# Rosette proteome of Arabidopsis thaliana Col-0, C24 and their F1 hybrids

Rosettes of 21-day-old soil-grown plants of two Arabidopsis thaliana accessions, Col-0 and C24, and of F1 hybrids from crosses between them were harvested at dawn. Each sample pooled several rosettes. The F1 group combines both reciprocal crosses. Proteins were extracted under native conditions in a buffer containing the mild detergent NP-40, and only debris was removed by low-speed centrifugation. The study asks how hybrid vigour (heterosis) relates to protein levels in hybrids relative to their parents.

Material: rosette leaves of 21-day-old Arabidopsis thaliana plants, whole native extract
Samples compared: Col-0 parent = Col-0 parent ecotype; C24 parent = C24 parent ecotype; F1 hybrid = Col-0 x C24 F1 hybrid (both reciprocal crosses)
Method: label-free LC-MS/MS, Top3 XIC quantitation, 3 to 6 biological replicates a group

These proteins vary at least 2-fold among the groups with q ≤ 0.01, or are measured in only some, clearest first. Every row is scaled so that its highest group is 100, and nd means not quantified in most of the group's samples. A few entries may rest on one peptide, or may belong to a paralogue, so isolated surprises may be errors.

N-(sulfonatooxy)alkenimidothioic acid sulfate-lyase (epithionitrile-forming) (ESP): Col-0 parent = <1, C24 parent = 100, F1 hybrid = 46; GDSL esterase/lipase ESM1 (ESM1): Col-0 parent = 100, C24 parent = 3, F1 hybrid = 59; Probable 2-oxoacid dependent dioxygenase (GSL-OH): Col-0 parent = 100, C24 parent = 3, F1 hybrid = 63; Patatin-like protein 2 (PLP2): Col-0 parent = 1, C24 parent = 100, F1 hybrid = 21; Glucan endo-1,3-beta-glucosidase, acidic isoform (BG2): Col-0 parent = 2, C24 parent = 100, F1 hybrid = 6; UPF0496 protein At3g28300 (At3g28300): Col-0 parent = 100, C24 parent = 1, F1 hybrid = 43; RAN GTPase-activating protein 2 (RANGAP2): Col-0 parent = 4, C24 parent = 100, F1 hybrid = 63; Low-temperature-induced 78 kDa protein (RD29A): Col-0 parent = 100, C24 parent = 4, F1 hybrid = 20; Pathogenesis-related protein 5 (At1g75040): Col-0 parent = 10, C24 parent = 100, F1 hybrid = 18; Lectin-like protein (LLP): Col-0 parent = 64, C24 parent = 8, F1 hybrid = 100; Protein SAR DEFICIENT 4 (SARD4): Col-0 parent = 100, C24 parent = 2, F1 hybrid = 63; Protein COLD-REGULATED 15B, chloroplastic (COR15B): Col-0 parent = 100, C24 parent = 17, F1 hybrid = 47; Metallothionein-like protein 3 (MT3): Col-0 parent = 9, C24 parent = 73, F1 hybrid = 100; Protein EDS1L (EDS1): Col-0 parent = 8, C24 parent = 100, F1 hybrid = 16; Uncharacterized GPI-anchored protein At5g19240 (At5g19240): Col-0 parent = 12, C24 parent = 100, F1 hybrid = 37; Stress-induced protein KIN2 (KIN2): Col-0 parent = 100, C24 parent = 20, F1 hybrid = 47; Protein DOWNY MILDEW RESISTANCE 6 (DMR6): Col-0 parent = 7, C24 parent = 100, F1 hybrid = 10; UPF0496 protein At3g28270 (At3g28270): Col-0 parent = 19, C24 parent = 100, F1 hybrid = 54; PHD finger protein ALFIN-LIKE 2 (AL2): Col-0 parent = 8, C24 parent = 100, F1 hybrid = 67; Thioredoxin H5 (TRX5): Col-0 parent = 19, C24 parent = 100, F1 hybrid = 33; Glutathione S-transferase F2 (GSTF2): Col-0 parent = 25, C24 parent = 100, F1 hybrid = 51; Glutathione S-transferase F7 (GSTF7): Col-0 parent = 15, C24 parent = 100, F1 hybrid = 16.
Glutamine synthetase cytosolic isozyme 1-1 (GLN1-1): Col-0 parent = 25, C24 parent = 100, F1 hybrid = 46; Protein TIC 100 (TIC100): Col-0 parent = 54, C24 parent = 8, F1 hybrid = 100; Jacalin-related lectin 34 (JAL34): Col-0 parent = 13, C24 parent = 100, F1 hybrid = 45; Heme-binding-like protein At3g10130, chloroplastic (At3g10130): Col-0 parent = 8, C24 parent = 100, F1 hybrid = 47; Phosphoenolpyruvate carboxylase 1 (PPC1): Col-0 parent = 29, C24 parent = 100, F1 hybrid = 58; Inactive GDSL esterase/lipase-like protein 23 (GLL23): Col-0 parent = 23, C24 parent = 100, F1 hybrid = 59; Peptidyl-prolyl cis-trans isomerase FKBP13, chloroplastic (FKBP13): Col-0 parent = 100, C24 parent = 20, F1 hybrid = 14; EG45-like domain containing protein 2 (EGC2): Col-0 parent = nd, C24 parent = 100, F1 hybrid = 19; Methylesterase 2 (MES2): Col-0 parent = 100, C24 parent = 24, F1 hybrid = 64; Probable xyloglucan endotransglucosylase/hydrolase protein 7 (XTH7): Col-0 parent = 100, C24 parent = 26, F1 hybrid = 68; Protein NCA1 (NCA1): Col-0 parent = 22, C24 parent = 100, F1 hybrid = 58; Jacalin-related lectin 35 (JAL35): Col-0 parent = 100, C24 parent = 27, F1 hybrid = 91; Probable plastid-lipid-associated protein 1, chloroplastic (PAP1): Col-0 parent = 100, C24 parent = 21, F1 hybrid = 60; Vacuolar protein sorting-associated protein 32 homolog 1 (VPS32.1): Col-0 parent = nd, C24 parent = 21, F1 hybrid = 100; Serine/threonine-protein phosphatase 2A 65 kDa regulatory subunit A gamma isoform (PP2AA3): Col-0 parent = 100, C24 parent = 25, F1 hybrid = 62; NDR1/HIN1-like protein 3 (NHL3): Col-0 parent = 25, C24 parent = 100, F1 hybrid = 28; UDP-glycosyltransferase 75B1 (UGT75B1): Col-0 parent = 17, C24 parent = 82, F1 hybrid = 100; Stress-response A/B barrel domain-containing protein At5g22580 (At5g22580): Col-0 parent = 100, C24 parent = 23, F1 hybrid = 73; Methionine aminotransferase BCAT4 (BCAT4): Col-0 parent = 39, C24 parent = 100, F1 hybrid = 78; Phosphoinositide phospholipase C 2 (PLC2): Col-0 parent = 100, C24 parent = 22, F1 hybrid = 49; Large ribosomal subunit protein P2z (RPP2A): Col-0 parent = 28, C24 parent = 100, F1 hybrid = 63; Lectin-like protein LEC (LEC): Col-0 parent = 28, C24 parent = 100, F1 hybrid = 57.
Xyloglucan endotransglucosylase/hydrolase protein 4 (XTH4): Col-0 parent = 100, C24 parent = 36, F1 hybrid = 70; Uncharacterized protein At3g61260 (At3g61260): Col-0 parent = 100, C24 parent = 34, F1 hybrid = 70; Dicarboxylate transporter 1, chloroplastic (DIT1): Col-0 parent = 100, C24 parent = 30, F1 hybrid = 83; Protein COLD-REGULATED 15A, chloroplastic (COR15A): Col-0 parent = 100, C24 parent = 39, F1 hybrid = 37; Peroxidase 34 (PER34): Col-0 parent = 42, C24 parent = 100, F1 hybrid = 55; Myrosinase 2 (TGG2): Col-0 parent = 42, C24 parent = 100, F1 hybrid = 75; Beta-amylase 2, chloroplastic (BAM2): Col-0 parent = 100, C24 parent = 31, F1 hybrid = 40; Glutathione S-transferase F9 (GSTF9): Col-0 parent = 49, C24 parent = 100, F1 hybrid = 72; Acyl carrier protein 2, mitochondrial (MTACP2): Col-0 parent = 100, C24 parent = 32, F1 hybrid = 54; Glutaredoxin-C2 (GRXC2): Col-0 parent = 45, C24 parent = 100, F1 hybrid = 64; Peroxiredoxin-2D (PRXIID): Col-0 parent = nd, C24 parent = 100, F1 hybrid = 32; Granule-bound starch synthase 1, chloroplastic/amyloplastic (GBSS1): Col-0 parent = 100, C24 parent = 30, F1 hybrid = 62; 3-isopropylmalate dehydratase small subunit 3 (SSU3): Col-0 parent = 33, C24 parent = 100, F1 hybrid = 59; Dehydrin ERD10 (ERD10): Col-0 parent = 100, C24 parent = 32, F1 hybrid = 68; Cycloartenol synthase (CAS1): Col-0 parent = 100, C24 parent = 33, F1 hybrid = 55; Subtilisin-like protease SBT1.4 (SBT1.4): Col-0 parent = 100, C24 parent = 41, F1 hybrid = 78; Aconitate hydratase 1 (ACO1): Col-0 parent = 100, C24 parent = 47, F1 hybrid = 90; Flavone 3'-O-methyltransferase 1 (OMT1): Col-0 parent = 100, C24 parent = 47, F1 hybrid = 58; Kunitz trypsin inhibitor 5 (KTI5): Col-0 parent = 100, C24 parent = nd, F1 hybrid = 37; Dehydrin COR47 (COR47): Col-0 parent = 100, C24 parent = 41, F1 hybrid = 67; Protein disulfide isomerase-like 1-3 (PDIL1-3): Col-0 parent = 38, C24 parent = 100, F1 hybrid = 53; Probable beta-D-xylosidase 7 (BXL7): Col-0 parent = 100, C24 parent = 40, F1 hybrid = 81.
H/ACA ribonucleoprotein complex subunit 4 (CBF5): Col-0 parent = 100, C24 parent = 39, F1 hybrid = 89; Dihomomethionine N-hydroxylase (CYP79F1): Col-0 parent = 48, C24 parent = 100, F1 hybrid = 95; Signal peptidase complex subunit 2 (At2g39960): Col-0 parent = 48, C24 parent = 100, F1 hybrid = 87.

Many of the most variable proteins differ between the two accessions. Epithiospecifier protein was barely or not detected in Col-0, which is known to express little of it, while its modifier ESM1 and the glucosinolate hydroxylase GSL-OH are high in Col-0 and low in C24; the hybrids fall in between. Cold-responsive proteins (RD29A, COR15B, KIN2) peak in Col-0, whereas defence proteins such as PR5, EDS1, DMR6 and GSTF7 peak in C24 and stay low in the hybrids.